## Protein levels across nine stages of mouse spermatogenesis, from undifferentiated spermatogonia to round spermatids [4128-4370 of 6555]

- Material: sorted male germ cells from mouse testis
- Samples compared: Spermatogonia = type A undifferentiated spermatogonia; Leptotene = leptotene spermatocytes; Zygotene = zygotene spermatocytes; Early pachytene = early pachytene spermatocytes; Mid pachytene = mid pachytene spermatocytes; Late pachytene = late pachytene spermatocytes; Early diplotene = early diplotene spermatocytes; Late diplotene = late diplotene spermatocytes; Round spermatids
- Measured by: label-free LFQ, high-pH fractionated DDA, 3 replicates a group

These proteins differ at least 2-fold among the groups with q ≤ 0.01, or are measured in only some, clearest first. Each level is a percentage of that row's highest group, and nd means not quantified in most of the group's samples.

gene name,accession,Spermatogonia,Leptotene,Zygotene,Early pachytene,Mid pachytene,Late pachytene,Early diplotene,Late diplotene,Round spermatids
Rigi,Q6Q899,100,35,nd,nd,14,9,5,5,1
Iqgap2,Q3UQ44,100,66,59,46,14,10,nd,nd,22
Med26,Q7TN02,39,37,54,96,100,89,95,74,79
Slc25a3,Q8VEM8,72,72,100,78,42,44,44,45,46
Styx,Q60969,27,92,91,79,91,79,19,100,84
Dennd1a,Q8K382,20,54,100,70,69,79,80,83,79
Grcc10,O35127,76,100,35,37,58,21,nd,nd,69
Eif1ad,Q3THJ3,26,100,18,11,24,21,27,23,46
Ece1,Q4PZA2,100,49,24,22,13,33,44,52,37
Prkcb,P68404,49,100,42,26,15,nd,nd,nd,14
Acadvl,P50544,43,77,100,88,83,76,75,79,51
Pan3,Q640Q5,89,11,27,13,23,nd,30,19,100
Csnk1a1,Q8BK63,41,30,42,48,47,48,47,72,100
Rabif,Q91X96,100,37,28,22,nd,nd,nd,nd,nd
Fam83d,Q9D7I8,43,40,29,31,41,63,59,100,29
Wdtc1,Q80ZK9,100,65,35,36,45,42,49,54,72
Dync1h1,Q9JHU4,53,51,45,45,71,73,79,89,100
Morf4l2,Q9R0Q4,100,30,21,29,8,nd,nd,nd,9
Ly6k,Q9CWP4,nd,12,37,100,44,31,25,16,12
Prxl2b,Q9DB60,68,nd,6,6,nd,nd,100,64,nd
Ddx39b,Q9Z1N5,58,48,45,50,89,100,100,88,84
Tomm34,Q9CYG7,60,67,42,38,52,57,75,98,100
Txndc9,Q9CQ79,81,100,43,27,48,68,71,76,72
Rere,Q80TZ9,52,56,33,46,75,97,99,100,85
Bmp2k,Q91Z96,33,76,100,60,53,96,84,52,23
Chfr,Q810L3,35,25,24,32,71,100,75,72,62
Eif2s3y,Q9Z0N2,50,84,100,81,65,53,44,46,59
Hmg20a,Q9DC33,55,27,57,77,80,76,100,76,55
Smarcb1,Q9Z0H3,85,37,50,73,85,100,91,86,77
Cstf3,Q99LI7,42,48,56,64,96,89,100,95,89
Glod4,Q9CPV4,42,100,62,49,68,68,72,74,80
Pik3r2,O08908,100,81,47,36,22,20,23,10,11
Map4k3,Q99JP0,100,41,7,16,nd,8,nd,nd,9
Focad,A2AKG8,38,53,46,41,74,86,100,64,73
Thap12,Q9CUX1,58,94,100,94,60,62,35,22,31
Psmd5,Q8BJY1,100,95,73,52,53,43,41,42,44
Gk5,Q8BX05,66,75,100,55,24,nd,nd,nd,20
Top1,Q04750,44,52,97,100,66,69,77,89,72
Nsl1,Q8K305,31,61,80,64,50,77,100,96,49
Slc16a1,P53986,10,40,55,100,46,31,28,25,35
Gtf2h1,Q9DBA9,40,54,65,73,91,100,98,96,86
Tox4,Q8BU11,31,38,33,47,65,56,100,52,54
Mtnd4,P03911,71,30,70,100,22,20,47,19,14
Rer1,Q9CQU3,37,33,49,54,67,67,100,100,80
Nup160,Q9Z0W3,82,68,91,100,66,49,48,55,42
Srsf3,P84104,43,51,28,37,80,82,100,95,96
Prmt1,Q9JIF0,100,71,45,43,64,62,64,51,51
Kif2a,P28740,40,49,65,55,43,50,62,78,100
Raf1,Q99N57,61,100,90,78,95,80,55,28,45
Zfpl1,Q9DB43,29,nd,nd,nd,75,100,79,72,70
Fbn1,Q61554,34,34,35,57,15,nd,100,43,74
Pias2,Q8C5D8,32,69,80,72,84,88,76,91,100
Rab3b/Rab3c,Q9CZT8,100,nd,28,29,15,nd,24,24,18
Mtmr14,Q8VEL2,91,59,60,55,40,26,13,39,100
Idi1,P58044,100,60,45,29,65,70,52,68,67
Abhd5,Q9DBL9,59,50,100,44,12,nd,nd,15,67
Pced1b,Q8BGX1,100,27,42,4,6,nd,21,nd,nd
Adam5,Q3TTE0,nd,100,4,29,45,73,43,55,65
Polrmt,Q8BKF1,60,20,24,44,56,100,70,59,12
Lrrc8a,Q80WG5,100,16,19,33,13,nd,14,15,16
Prex1,Q69ZK0,85,65,55,100,17,14,nd,35,42
Tollip,Q9QZ06,35,39,39,46,54,48,52,95,100
Setd2,E9Q5F9,39,37,35,94,100,84,61,36,39
Tpp1,O89023,59,27,19,25,32,49,66,100,58
Vps37b,Q8R0J7,65,100,42,37,38,34,28,17,28
Cbr2,P08074,100,nd,7,10,nd,nd,nd,nd,nd
Rnmt,Q9D0L8,51,42,41,54,92,100,87,76,75
Pi4ka,E9Q3L2,42,100,97,68,61,64,55,55,68
Smarca4,Q3TKT4,90,44,61,82,92,99,100,97,77
Fhl1,P97447,100,17,22,26,15,28,54,40,39
Tmem247,Q497K7,nd,nd,11,27,nd,nd,nd,nd,100
Alg9,Q8VDI9,37,22,42,53,51,47,65,82,100
Prpf18,Q8BM39,27,60,50,50,72,82,100,48,45
Npc1,O35604,100,52,48,35,12,53,32,38,20
Btf3l4,Q9CQH7,47,39,33,45,85,100,76,73,75
Ddx28,Q9CWT6,79,54,100,86,39,45,8,10,20
Vma12,Q5SYH2,21,45,84,100,85,54,25,23,28
Uqcc2,Q9CQY6,28,34,64,51,56,53,55,100,43
Arhgap35,Q91YM2,100,49,52,43,47,31,23,19,33
Fbxl12,Q9EPX5,100,36,37,68,16,18,nd,nd,nd
Ank2,Q8C8R3,75,7,7,7,17,6,13,23,100
Chaf1a,Q9QWF0,100,67,82,71,59,51,40,34,34
Papolg,Q6PCL9,31,77,100,63,70,60,54,55,40
Aktip,Q64362,50,61,100,86,30,19,23,35,44
Tubg1,P83887,80,100,73,51,52,42,41,39,41
Ahcyl1,Q80SW1,68,72,100,67,82,58,36,39,45
Arl6ip4,Q9JM93,37,27,34,47,52,65,72,52,100
Ndufaf3,Q9JKL4,26,69,88,100,83,54,29,83,73
Ilf3,Q9Z1X4,46,63,55,55,76,91,98,100,93
Coq6,Q8R1S0,31,46,100,97,65,65,69,64,70
Gcn1,E9PVA8,49,47,54,61,97,98,93,93,100
Rmdn3,Q3UJU9,37,76,98,84,78,74,74,100,63
Dnajc24,Q91ZF0,34,49,57,63,100,77,74,85,64
Pmvk,Q9D1G2,24,55,31,35,52,100,77,70,62
Setd1a,E9PYH6,100,68,91,63,61,54,46,43,45
Ager,Q62151,11,20,17,100,13,30,14,19,8
Ddrgk1,Q80WW9,22,100,35,42,56,58,60,80,37
Gcdh,Q60759,100,86,81,63,31,25,nd,20,43
Rap1b,Q99JI6,59,69,100,78,52,40,35,45,41
P4hb,P09103,69,65,100,97,66,46,47,52,46
Dcp1b,Q3U564,49,47,39,58,79,78,100,82,89
Scamp1,Q8K021,24,42,33,70,92,68,66,100,93
Gosr2,O35166,100,56,76,42,32,54,62,82,67
Q922M7,Q922M7,31,42,33,41,84,100,83,69,62
Pbx3,O35317,16,35,100,45,nd,nd,nd,nd,24
Lss,Q8BLN5,73,56,100,85,62,52,41,50,41
Stub1,Q9WUD1,47,79,43,50,85,100,92,74,66
Nid1,P10493,14,38,50,100,21,nd,nd,nd,45
Bzw1,Q9CQC6,100,96,92,77,62,57,46,41,45
Usp39,Q3TIX9,58,47,41,47,79,98,96,100,76
Znf318,Q99PP2,60,45,52,67,85,96,98,100,90
Elf2,Q9JHC9,60,32,28,35,62,98,100,65,45
Timm8a2,Q4FZG7,69,19,44,25,25,65,86,100,53
Mtmr3,Q8K296,93,100,85,93,65,52,43,41,46
Nup214,Q80U93,100,72,81,83,65,55,52,44,48
Rc3h2,P0C090,nd,100,73,61,15,29,48,53,63
Znf48,Q3US17,100,27,7,8,12,5,5,nd,nd
Srsf1,Q6PDM2,52,54,46,52,81,86,88,99,100
Slc25a1,Q8JZU2,64,100,66,61,39,53,31,28,42
Paics,Q9DCL9,100,95,62,51,55,53,50,52,42
Tsnax,Q9QZE7,63,39,43,46,100,86,99,90,63
Bltp2,Q5SYL3,34,23,43,42,41,56,58,70,100
Arl8b,Q9CQW2,17,52,63,57,39,42,62,92,100
Ambra1,A2AH22,100,38,25,46,57,56,55,27,36
Tmed2,Q9R0Q3,19,100,41,66,93,45,64,91,87
Pusl1,A2ADA5,100,57,84,73,34,24,35,33,36
Nosip,Q9D6T0,75,82,43,30,48,46,70,100,68
Camsap1,A2AHC3,100,67,79,76,75,50,48,35,60
Septin6,Q9R1T4,100,10,12,10,nd,nd,nd,nd,nd
Bles03,Q8VD62,61,46,38,41,65,73,99,100,95
Pou2f1,P25425,94,100,59,69,64,53,47,35,44
Micu2,Q8CD10,31,nd,40,65,100,65,21,nd,nd
Rpl37a,P61514,59,18,45,14,100,25,80,18,99
Sars1,P26638,100,60,50,41,50,61,60,54,59
Q9QXA1,Q9QXA1,35,23,24,28,68,73,89,78,100
Frg1,P97376,100,96,87,78,66,39,40,51,57
Cnot8,Q9D8X5,100,42,42,68,89,74,46,33,30
Lman1,Q9D0F3,49,85,100,97,53,46,41,48,49
Ammecr1l,Q8JZZ6,36,26,19,38,100,65,42,36,26
Trap1a,P19473,100,72,nd,48,21,20,24,nd,18
Rrp15,Q9CYX7,100,42,50,34,34,17,nd,nd,nd
Wipi2,Q80W47,38,97,100,87,51,55,53,62,79
Cdc16,Q8R349,100,70,53,52,66,52,39,35,41
Orc4,O88708,55,100,38,41,35,37,44,32,29
Elp2,Q91WG4,100,99,76,72,76,65,57,42,54
Tor2a,Q8R1J9,31,85,100,89,62,21,68,58,56
Kin,Q8K339,100,85,72,61,44,55,42,35,36
Ndufs5,Q99LY9,73,32,59,85,71,88,97,96,100
Vta1,Q9CR26,100,95,77,72,44,39,38,38,46
Tcf7,Q00417,100,nd,nd,8,nd,nd,nd,nd,nd
Rnf2,Q9CQJ4,57,57,34,58,89,100,70,42,51
Lrch2,Q3UMG5,31,100,54,29,nd,16,47,33,19
Samd1,D3YXK1,100,80,39,14,nd,nd,nd,nd,nd
Card11,Q8CIS0,3,15,100,13,18,43,76,45,44
Cblb,Q3TTA7,100,23,12,36,95,77,30,25,39
Ppp4r1,Q8K2V1,80,56,31,30,35,50,61,63,100
Phc3,Q8CHP6,20,53,nd,100,25,72,62,45,21
Tut1,Q8R3F9,100,60,35,38,64,63,57,68,73
Mtbp,Q8BJS8,22,68,100,74,61,31,18,15,44
App,P12023,5,36,100,73,9,nd,nd,9,nd
Nrf1,Q9WU00,68,88,100,94,64,48,61,34,34
Lemd2,Q6DVA0,41,42,63,71,99,100,85,99,66
Pts,Q9R1Z7,69,83,100,98,74,51,33,27,25
Gtf2h2,Q9JIB4,42,46,58,55,96,100,91,84,76
Cybc1,Q3TYS2,100,39,54,32,57,14,45,38,29
Nipsnap3b,Q9CQE1,55,63,97,100,50,46,30,45,34
Dyrk1b,Q9Z188,32,41,51,76,86,96,100,91,93
Ddx59,Q9DBN9,35,65,100,86,93,87,70,61,77
Cir1,Q9DA19,53,65,75,100,52,35,28,24,60
Bnip1,Q6QD59,53,38,45,67,99,87,92,100,93
Prkra,Q9WTX2,64,27,53,91,100,74,65,57,58
Snx11,Q91WL6,47,23,100,70,42,72,49,50,49
Ap1m1,P35585,44,58,74,74,88,71,100,89,100
Ilvbl,Q8BU33,61,nd,16,nd,29,34,62,100,59
Taf1b,P97358,68,73,100,97,82,66,42,26,43
Wnk2,Q3UH66,32,66,100,63,59,72,88,80,86
Wdr37,Q8CBE3,58,100,70,72,72,51,43,37,44
Commd4,Q9CQ02,40,77,100,57,66,26,13,12,16
Cep78,Q6IRU7,22,36,33,39,76,98,100,79,62
Ddx11,Q6AXC6,100,43,22,19,32,42,31,31,28
Zmym5,Q3U2E2,98,60,50,84,100,63,27,22,23
Atpsckmt,Q9D1Z3,35,79,64,91,100,61,56,48,24
Kctd10,Q922M3,100,41,25,34,12,46,38,61,49
Supt6h,Q62383,63,46,56,88,100,98,90,96,73
Dock3,Q8CIQ7,47,58,100,82,62,54,46,38,37
Ap3m2,Q8R2R9,30,100,33,22,17,17,nd,nd,21
Cygb,Q9CX80,100,nd,3,nd,2,nd,nd,nd,nd
Pafah1b1,P63005,43,75,79,79,86,75,91,82,100
Bet1,O35623,29,38,50,27,100,33,22,58,67
Idua,P48441,39,100,75,79,38,28,25,16,nd
Stx7,O70439,100,26,46,53,53,50,45,55,40
Gar1,Q9CY66,69,62,100,84,54,44,25,27,35
Ppa1,Q9D819,85,100,82,59,56,46,42,43,55
Znf428,Q8C1M2,100,63,30,28,35,42,41,54,53
Picalm,Q7M6Y3,47,100,91,75,66,62,53,41,64
Rplp1,P47955,96,34,35,28,70,68,29,100,42
Carnmt1,Q80UY1,26,58,100,70,41,47,44,48,61
Snrpa1,P57784,54,47,44,50,74,87,84,100,99
Pym1,Q8CHP5,44,55,37,50,87,90,100,86,90
Nup85,Q8R480,69,100,90,83,58,39,42,47,42
Atxn10,P28658,44,98,67,47,81,85,77,75,100
Krit1,Q6S5J6,44,79,100,62,36,34,16,17,15
Hist1h2af/H2ac12/H2ac25/…,Q8CGP5,40,57,100,69,54,27,25,45,57
Qtrt1,Q9JMA2,100,89,73,50,34,39,27,30,45
Rhbdd2,Q8VEK2,17,25,28,36,94,62,56,100,62
Nckipsd,Q9ESJ4,44,82,68,100,78,37,26,20,18
Sae1,Q9R1T2,48,56,41,47,78,83,100,97,85
Actl6a,Q9Z2N8,63,69,44,49,78,93,100,99,100
Znf148,Q61624,100,60,28,36,11,14,nd,25,nd
Ppcs,Q8VDG5,100,48,79,81,25,59,nd,73,83
Vil1,Q62468,17,100,29,27,22,31,28,22,11
Tfcp2,Q9ERA0,26,77,100,64,82,68,64,61,43
Wdr12,Q9JJA4,51,45,52,56,81,80,82,72,100
Pik3cb,Q8BTI9,nd,100,47,35,nd,nd,18,19,21
Rcc1l,Q9CYF5,100,nd,66,58,51,28,24,35,19
Wdr20,Q9D5R2,52,30,23,43,75,96,100,100,90
Phaf1,Q922R1,49,100,72,56,40,35,38,36,44
Psmd8,Q9CX56,62,56,38,47,79,63,72,100,95
Pura,P42669,38,44,48,43,52,61,78,83,100
Lrrc8d,Q8BGR2,8,19,nd,nd,64,54,100,63,18
Kdm2b,Q6P1G2,100,45,57,34,21,37,33,27,26
Ywhag,P61982,87,100,45,32,23,20,29,25,36
Serbp1,Q9CY58,99,65,43,50,90,100,83,67,67
Ppp2r1b,Q7TNP2,79,69,46,44,58,83,99,98,100
Pigk,Q9CXY9,32,40,86,100,81,63,59,77,75
Q9DAQ4,Q9DAQ4,nd,nd,nd,nd,27,52,71,80,100
Pgm3,Q9CYR6,41,100,86,61,74,65,45,39,50
Khsrp,Q3U0V1,46,62,55,55,82,88,100,89,91
Hgs,Q99LI8,50,100,68,58,64,48,35,34,47
Grhpr,Q91Z53,100,77,55,50,49,55,41,36,53
Steep1,Q8VDP2,97,99,100,97,62,29,15,nd,nd
Zmym4,A2A791,69,45,51,51,40,38,24,33,100
Foxj1,Q61660,nd,nd,nd,nd,28,19,29,nd,100
Trnau1ap,Q80VC6,27,6,24,31,68,100,54,33,46
Frmd8,Q3UFK8,100,49,30,23,19,28,63,83,50
Ovca2,Q9D7E3,100,88,32,8,22,28,32,21,93
Trnt1,Q8K1J6,48,47,61,67,85,100,93,98,94
Rc3h1,Q4VGL6,31,100,32,40,78,68,63,15,48
Nbn,Q9R207,68,96,100,77,38,38,48,51,54
Nemp1,Q6ZQE4,16,21,46,100,31,20,22,28,32
Acox3,Q9EPL9,100,54,nd,nd,nd,nd,nd,10,nd
Aldh3a2,P47740,81,100,87,90,39,42,44,57,55
Arhgap44,Q5SSM3,100,16,21,nd,14,16,12,23,29